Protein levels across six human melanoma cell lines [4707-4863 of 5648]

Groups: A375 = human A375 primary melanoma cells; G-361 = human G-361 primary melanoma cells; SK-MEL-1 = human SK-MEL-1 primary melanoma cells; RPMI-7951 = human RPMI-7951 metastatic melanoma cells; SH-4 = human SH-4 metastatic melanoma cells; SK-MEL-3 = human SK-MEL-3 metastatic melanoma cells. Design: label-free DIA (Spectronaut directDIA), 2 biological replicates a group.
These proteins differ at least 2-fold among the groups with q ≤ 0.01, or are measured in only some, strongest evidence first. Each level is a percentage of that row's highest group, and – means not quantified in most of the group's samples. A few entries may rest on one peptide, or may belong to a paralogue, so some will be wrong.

| Gene | Description | A375 | G-361 | SK-MEL-1 | RPMI-7951 | SH-4 | SK-MEL-3 |
| --- | --- | --- | --- | --- | --- | --- | --- |
| EFCAB14 | EF-hand calcium-binding domain-containing protein 14 | 36 | 74 | 60 | 91 | 45 | 100 |
| HIF1AN | Hypoxia-inducible factor 1-alpha inhibitor | 90 | 52 | 100 | 45 | 61 | 42 |
| C5orf24 | UPF0461 protein C5orf24 | 100 | 42 | 60 | 72 | 92 | 64 |
| ROCK2 | Rho-associated protein kinase 2 | 67 | 48 | 60 | 100 | 55 | 75 |
| DERL1 | Derlin-1 | 30 | 72 | 57 | 93 | 100 | 95 |
| TIPRL | TIP41-like protein | 100 | 76 | 41 | 61 | 51 | 45 |
| MED22 | Mediator of RNA polymerase II transcription subunit 22 | 100 | 60 | 52 | 72 | 53 | 45 |
| SYAP1 | Synapse-associated protein 1 | 51 | 46 | 72 | 48 | 100 | 62 |
| TBC1D15 | TBC1 domain family member 15 | 100 | 74 | 47 | 52 | 56 | 84 |
| GPI | Glucose-6-phosphate isomerase | 57 | 64 | 100 | 64 | 50 | 56 |
| PPIP5K1 | Inositol hexakisphosphate and diphosphoinositol-pentakisphosphate kinase 1 | 76 | 82 | 100 | 64 | 82 | 35 |
| TVP23C/TVP23B | Golgi apparatus membrane protein TVP23 homolog C | 29 | 70 | 77 | 100 | 25 | 97 |
| KDELR1 | ER lumen protein-retaining receptor 1 | 30 | 100 | 43 | 89 | 32 | 59 |
| RERE | Arginine-glutamic acid dipeptide repeats protein | 77 | 62 | 100 | 42 | 83 | 31 |
| PSMD7 | 26S proteasome non-ATPase regulatory subunit 7 | 88 | 79 | 100 | 60 | 66 | 48 |
| SF3B1 | Splicing factor 3B subunit 1 | 80 | 66 | 68 | 100 | 63 | 48 |
| ARMC6 | Armadillo repeat-containing protein 6 | 100 | 93 | 66 | 66 | 81 | 44 |
| EPM2A | Laforin, isoform 9 | 91 | 46 | 30 | 25 | 77 | 100 |
| ARID2 | AT-rich interactive domain-containing protein 2 | 100 | 48 | 49 | 81 | 64 | 44 |
| ZBTB33 | Transcriptional regulator Kaiso | 57 | 85 | 52 | 46 | 100 | 39 |
| HDHD2 | Haloacid dehalogenase-like hydrolase domain-containing protein 2 | 100 | 67 | 68 | 61 | 46 | 80 |
| ZNRF2 | E3 ubiquitin-protein ligase ZNRF2 | 38 | 64 | 74 | 42 | 43 | 100 |
| MRPS7 | Small ribosomal subunit protein uS7m | 56 | 87 | 72 | 48 | 100 | 96 |
| OTULIN | Ubiquitin thioesterase otulin | 74 | 80 | 100 | 42 | 42 | 54 |
| TEAD1 | Transcriptional enhancer factor TEF-1 | 37 | 72 | 61 | 100 | 48 | 99 |
| REXO4 | RNA exonuclease 4 | 100 | 94 | 49 | 66 | 51 | 84 |
| TUBB | Tubulin beta chain | 49 | 75 | 82 | 100 | 85 | 55 |
| CRK | Adapter molecule crk | 100 | 52 | 60 | 66 | 49 | 89 |
| CALM1/CALM2/CALM3 | Calmodulin-1 | 53 | 55 | 74 | 100 | 82 | 48 |
| CHD1 | Chromodomain-helicase-DNA-binding protein 1 | 67 | 100 | 67 | 42 | 86 | 48 |
| THOC1 | THO complex subunit 1 | 96 | 100 | 49 | 93 | 69 | 68 |
| ADCY4 | Adenylate cyclase type 4 | 77 | 72 | 85 | 43 | 100 | 51 |
| ATP7A | Copper-transporting ATPase 1 | 52 | 92 | 57 | 59 | 46 | 100 |
| CHCHD3 | MICOS complex subunit MIC19 | 51 | 73 | 63 | 49 | 68 | 100 |
| ARPC3 | Actin-related protein 2/3 complex subunit 3 | 45 | 95 | 75 | 100 | 82 | 71 |
| SNRNP27 | U4/U6.U5 small nuclear ribonucleoprotein 27 kDa protein | 100 | 79 | 49 | 42 | 70 | 57 |
| MED13L | Mediator of RNA polymerase II transcription subunit 13-like | 92 | 45 | 81 | 100 | 61 | 32 |
| INTS6 | Integrator complex subunit 6 | 90 | 75 | 44 | 100 | 55 | 67 |
| RPAP1 | RNA polymerase II-associated protein 1 | 100 | 56 | 48 | 42 | 52 | 44 |
| SENP3 | Sentrin-specific protease 3 | 100 | 52 | 57 | 45 | 58 | 61 |
| CIAPIN1 | Anamorsin | 100 | 50 | 88 | 47 | 72 | 99 |
| VPS51 | Vacuolar protein sorting-associated protein 51 homolog | 63 | 91 | 88 | 47 | 83 | 100 |
| CTIF | CBP80/20-dependent translation initiation factor | 96 | 97 | 61 | 82 | 100 | 39 |
| ARAP3 | Arf-GAP with Rho-GAP domain, ANK repeat and PH domain-containing protein 3 | 100 | 51 | 57 | 42 | 54 | 39 |
| KLF16 | Krueppel-like factor 16 | 29 | 52 | 59 | 43 | 100 | 51 |
| TMEM245 | Transmembrane protein 245 | 32 | 76 | 43 | 64 | 79 | 100 |
| GTPBP6 | Putative GTP-binding protein 6 | 53 | 46 | 78 | 55 | 100 | 94 |
| DDX60 | Probable ATP-dependent RNA helicase DDX60 | 56 | 31 | 72 | 55 | 57 | 100 |
| RAB3IL1 | Guanine nucleotide exchange factor for Rab-3A | 39 | 57 | 100 | 51 | 54 | 65 |
| VCP | Transitional endoplasmic reticulum ATPase | 100 | 55 | 58 | 71 | 77 | 49 |
| PEX1 | Peroxisomal ATPase PEX1 | 99 | 100 | 73 | 43 | 70 | 72 |
| USP28 | Ubiquitin carboxyl-terminal hydrolase 28 | 47 | 43 | 54 | 100 | 54 | 58 |
| ANKLE2 | Ankyrin repeat and LEM domain-containing protein 2 | 46 | 60 | 39 | 100 | 74 | 94 |
| SEC13 | Protein SEC13 homolog | 70 | 100 | 56 | 99 | 48 | 57 |
| RFX1 | MHC class II regulatory factor RFX1 | 100 | 65 | 57 | 79 | 68 | 44 |
| SLC52A2 | Solute carrier family 52, riboflavin transporter, member 2 | 37 | 68 | 62 | 75 | 100 | 97 |
| SNX27 | Sorting nexin-27 | 100 | 92 | 47 | 76 | 86 | 84 |
| KYAT3 | Kynurenine--oxoglutarate transaminase 3 | 49 | 100 | 78 | 73 | 96 | 78 |
| ARAF | Serine/threonine-protein kinase A-Raf | 65 | 44 | 54 | 51 | 100 | 67 |
| CMTR1 | Cap-specific mRNA (nucleoside-2'-O-)-methyltransferase 1 | 50 | 59 | 55 | 71 | 71 | 100 |
| CASP7 | Caspase-7 | 85 | 49 | 35 | 100 | 43 | 41 |
| SORD | Sorbitol dehydrogenase | 84 | 100 | 75 | 48 | 57 | 88 |
| POMGNT1 | Protein O-linked-mannose beta-1,2-N-acetylglucosaminyltransferase 1 | 100 | 97 | 45 | 56 | 76 | 51 |
| ZNF668 | Zinc finger protein 668 | 100 | 61 | 69 | 25 | 30 | 36 |
| ASF1B | Histone chaperone ASF1B | 66 | 43 | 55 | 100 | 87 | 50 |
| TAF7 | Transcription initiation factor TFIID subunit 7 | 93 | 48 | 100 | 60 | 67 | 66 |
| GEMIN7 | Gem-associated protein 7 | 100 | 34 | 53 | 61 | 52 | 46 |
| TRIM25 | E3 ubiquitin/ISG15 ligase TRIM25 | 73 | 81 | 62 | 47 | 54 | 100 |
| HMCES | Abasic site processing protein HMCES | 79 | 61 | 100 | 61 | 58 | 49 |
| IKBKG | NF-kappa-B essential modulator | 91 | 72 | 100 | 43 | 75 | 64 |
| PSMD10 | 26S proteasome non-ATPase regulatory subunit 10 | 60 | 100 | 96 | 46 | 45 | 78 |
| THOC5 | THO complex subunit 5 | 100 | 99 | 46 | 96 | 63 | 73 |
| CKAP4 | Cytoskeleton-associated protein 4 | 34 | 28 | 75 | 100 | 40 | 93 |
| ATAD3A | ATPase family AAA domain-containing protein 3A | 50 | 69 | 46 | 66 | 32 | 100 |
| RAD51 | DNA repair protein RAD51 homolog 1 | 54 | 44 | 39 | 100 | 41 | 51 |
| RAD18 | E3 ubiquitin-protein ligase RAD18 | 100 | 40 | 56 | 54 | 59 | 51 |
| USP13 | Ubiquitin carboxyl-terminal hydrolase 13 | 43 | 45 | 72 | 75 | 100 | 66 |
| FBXO30 | F-box only protein 30 | 42 | 42 | 47 | 100 | 40 | 41 |
| PIGQ | Phosphatidylinositol N-acetylglucosaminyltransferase subunit Q | 44 | 39 | 27 | 72 | 100 | 89 |
| TNFAIP3 | Tumor necrosis factor alpha-induced protein 3 | 30 | 100 | 54 | 33 | 27 | 76 |
| ERGIC3 | Endoplasmic reticulum-Golgi intermediate compartment protein 3 | 46 | 62 | 39 | 72 | 84 | 100 |
| SMG7 | Nonsense-mediated mRNA decay factor SMG7 | 50 | 29 | 24 | 57 | 100 | 25 |
| BTBD9 | BTB/POZ domain-containing protein 9 | 59 | 54 | 100 | 34 | 79 | 45 |
| POLE | DNA polymerase epsilon catalytic subunit A | 33 | 38 | 81 | 100 | 85 | 80 |
| SLC16A7 | Monocarboxylate transporter 2 | 55 | 23 | 100 | 54 | 30 | 34 |
| MAFK | Transcription factor MafK | 30 | 100 | 31 | 39 | 29 | 26 |
| BET1L | BET1-like protein | 60 | 100 | 35 | 78 | 38 | 83 |
| RBM6 | RNA-binding protein 6 | 100 | 64 | 66 | 82 | 45 | 52 |
| DHX38 | Pre-mRNA-splicing factor ATP-dependent RNA helicase PRP16 | 96 | 69 | 80 | 100 | 50 | 48 |
| GTF3C4 | General transcription factor 3C polypeptide 4 | 100 | 75 | 48 | 63 | 61 | 86 |
| EIPR1 | EARP and GARP complex-interacting protein 1 | 100 | 76 | 85 | 46 | 70 | 80 |
| SCAF11 | Protein SCAF11 | 100 | 44 | 81 | 86 | 46 | 60 |
| BLOC1S2 | Biogenesis of lysosome-related organelles complex 1 subunit 2 | 71 | 90 | 100 | 42 | 62 | 65 |
| NHP2 | H/ACA ribonucleoprotein complex subunit 2 | 100 | 62 | 54 | 56 | 45 | 64 |
| DHX15 | ATP-dependent RNA helicase DHX15 | 82 | 52 | 100 | 57 | 49 | 53 |
| PHLDB3 | Pleckstrin homology-like domain family B member 3 | 78 | 38 | 34 | 100 | 30 | 45 |
| EWSR1 | RNA-binding protein EWS | 94 | 87 | 95 | 100 | 49 | 75 |
| CPSF2 | Cleavage and polyadenylation specificity factor subunit 2 | 95 | 94 | 49 | 100 | 80 | 62 |
| RTN3 | Reticulon-3 | 30 | 46 | 66 | 100 | 31 | 40 |
| NDST1 | Bifunctional heparan sulfate N-deacetylase/N-sulfotransferase 1 | 25 | 54 | 100 | 82 | 96 | 71 |
| RAD21 | Double-strand-break repair protein rad21 homolog | 62 | 55 | 100 | 82 | 76 | 40 |
| B9D2 | B9 domain-containing protein 2 | 100 | – | – | 61 | 36 | 26 |
| RPAP2 | Putative RNA polymerase II subunit B1 CTD phosphatase RPAP2 | 54 | 100 | 50 | 100 | 54 | 32 |
| GDPGP1 | GDP-D-glucose phosphorylase 1 | 100 | 64 | 48 | 58 | 51 | 63 |
| SLC35A3 | UDP-N-acetylglucosamine transporter | 28 | 33 | 48 | 73 | 65 | 100 |
| PAM16 | Mitochondrial import inner membrane translocase subunit TIM16 | 49 | 50 | 100 | 54 | 82 | 83 |
| PTPN2 | Tyrosine-protein phosphatase non-receptor type 2 | 70 | 73 | 44 | 100 | 71 | 71 |
| DDX18 | ATP-dependent RNA helicase DDX18 | 90 | 95 | 50 | 100 | 60 | 69 |
| ANAPC16 | Anaphase-promoting complex subunit 16 | 41 | 72 | 58 | 55 | 100 | 63 |
| CYP20A1 | Cytochrome P450 20A1 | 29 | 53 | 37 | 100 | 80 | 82 |
| SPICE1 | Spindle and centriole-associated protein 1 | 100 | 50 | 72 | 56 | 89 | 32 |
| DYNC2LI1 | Cytoplasmic dynein 2 light intermediate chain 1 | 100 | 38 | 60 | 53 | 49 | 54 |
| MIDEAS | Mitotic deacetylase-associated SANT domain protein | 92 | 44 | 44 | 100 | 44 | 43 |
| TULP3 | Tubby-related protein 3 | 41 | 55 | 100 | 72 | 55 | 65 |
| MRPS28 | Small ribosomal subunit protein bS1m | 62 | 82 | 78 | 49 | 100 | 72 |
| CEP41 | Centrosomal protein of 41 kDa | 63 | 55 | 100 | 44 | 67 | 93 |
| RANGAP1 | Ran GTPase-activating protein 1 | 44 | 74 | 100 | 63 | 91 | 79 |
| ASB2 | Ankyrin repeat and SOCS box protein 2 | – | – | 49 | – | 100 | 29 |
| PARS2 | Probable proline--tRNA ligase, mitochondrial | 56 | 56 | 37 | 42 | 37 | 100 |
| CISD2 | CDGSH iron-sulfur domain-containing protein 2 | 31 | 42 | 74 | 68 | 60 | 100 |
| GATD1 | Glutamine amidotransferase-like class 1 domain-containing protein 1 | 50 | 96 | 76 | 59 | 100 | 50 |
| HNRNPA1 | Heterogeneous nuclear ribonucleoprotein A1 | 100 | 67 | 55 | 82 | 70 | 47 |
| TTC38 | Tetratricopeptide repeat protein 38 | 71 | 70 | 43 | 100 | 60 | 77 |
| RING1 | E3 ubiquitin-protein ligase RING1 | 87 | 72 | 81 | 100 | 88 | 49 |
| DGKD | Diacylglycerol kinase delta | 66 | 72 | 76 | 54 | 100 | 26 |
| ACTR2 | Actin-related protein 2 | 48 | 87 | 78 | 100 | 87 | 70 |
| NIFK | MKI67 FHA domain-interacting nucleolar phosphoprotein | 70 | 100 | 49 | 59 | 52 | 58 |
| CHAMP1 | Chromosome alignment-maintaining phosphoprotein 1 | 100 | 55 | 52 | 57 | 56 | 48 |
| ZNF316 | Zinc finger protein 316 | 69 | 65 | 79 | 75 | 38 | 100 |
| URB2 | Unhealthy ribosome biogenesis protein 2 homolog | 100 | 91 | 57 | 77 | 48 | 84 |
| CAPN1 | Calpain-1 catalytic subunit | 59 | 82 | 100 | 68 | 73 | 48 |
| ZNHIT6 | Box C/D snoRNA protein 1 | 45 | 89 | 82 | 100 | 79 | 99 |
| CEP55 | Centrosomal protein of 55 kDa | 40 | 100 | 43 | 51 | 45 | 49 |
| GSPT2 | Eukaryotic peptide chain release factor GTP-binding subunit ERF3B | 100 | 79 | 45 | 69 | 68 | 67 |
| RALGAPA2 | Ral GTPase-activating protein subunit alpha-2 | 32 | 95 | 57 | 50 | 100 | 82 |
| CDPF1 | Cysteine-rich DPF motif domain-containing protein 1 | 38 | 25 | 71 | 32 | 59 | 100 |
| ATL1 | Atlastin-1 | – | 45 | – | 26 | – | 100 |
| MAP4K4 | Mitogen-activated protein kinase kinase kinase kinase 4 | 52 | 53 | 74 | 100 | 49 | 88 |
| PPP1R2 | Protein phosphatase inhibitor 2 | 47 | 75 | 100 | 53 | 49 | 57 |
| NDUFB7 | NADH dehydrogenase [ubiquinone] 1 beta subcomplex subunit 7 | 67 | 93 | 82 | 45 | 77 | 100 |
| SPCS1 | Signal peptidase complex subunit 1 | 30 | 58 | 48 | 83 | 59 | 100 |
| AVL9 | Late secretory pathway protein AVL9 homolog | 46 | 51 | 49 | 46 | 64 | 100 |
| KHDRBS1 | KH domain-containing, RNA-binding, signal transduction-associated protein 1 | 84 | 59 | 60 | 100 | 47 | 49 |
| CAST | Calpastatin | 73 | 66 | 100 | 64 | 82 | 46 |
| LIMCH1 | LIM and calponin homology domains-containing protein 1 | 62 | 100 | 50 | 28 | 64 | 71 |
| STX16 | Syntaxin-16 | 82 | 69 | 59 | 60 | 45 | 100 |
| AZI2 | 5-azacytidine-induced protein 2 | 74 | 78 | 56 | 47 | 40 | 100 |
| KATNB1 | Katanin p80 WD40 repeat-containing subunit B1 | 100 | 42 | 83 | 46 | 46 | 85 |
| EPRS1 | Bifunctional glutamate/proline--tRNA ligase | 100 | 47 | 48 | 56 | 53 | 52 |
| KCTD1 | BTB/POZ domain-containing protein KCTD1 | 96 | 45 | 83 | 100 | 63 | 37 |
| APOBEC3G | DNA dC->dU-editing enzyme APOBEC-3G | 73 | 30 | 67 | 100 | 80 | 63 |
| OSBPL6 | Oxysterol-binding protein-related protein 6 | 52 | 43 | 59 | 100 | 55 | 57 |
| NPLOC4 | Nuclear protein localization protein 4 homolog | 59 | 96 | 89 | 49 | 77 | 100 |
| UBAP1 | Ubiquitin-associated protein 1 | 100 | 55 | 40 | 82 | 69 | 39 |
| ZNF280C | Zinc finger protein 280C | 70 | 100 | 37 | 31 | 76 | 41 |
| SAFB2 | Scaffold attachment factor B2 | 100 | 51 | 54 | 69 | 65 | 49 |
| ATP13A3 | Polyamine-transporting ATPase 13A3 | 32 | 53 | 100 | 69 | 92 | 76 |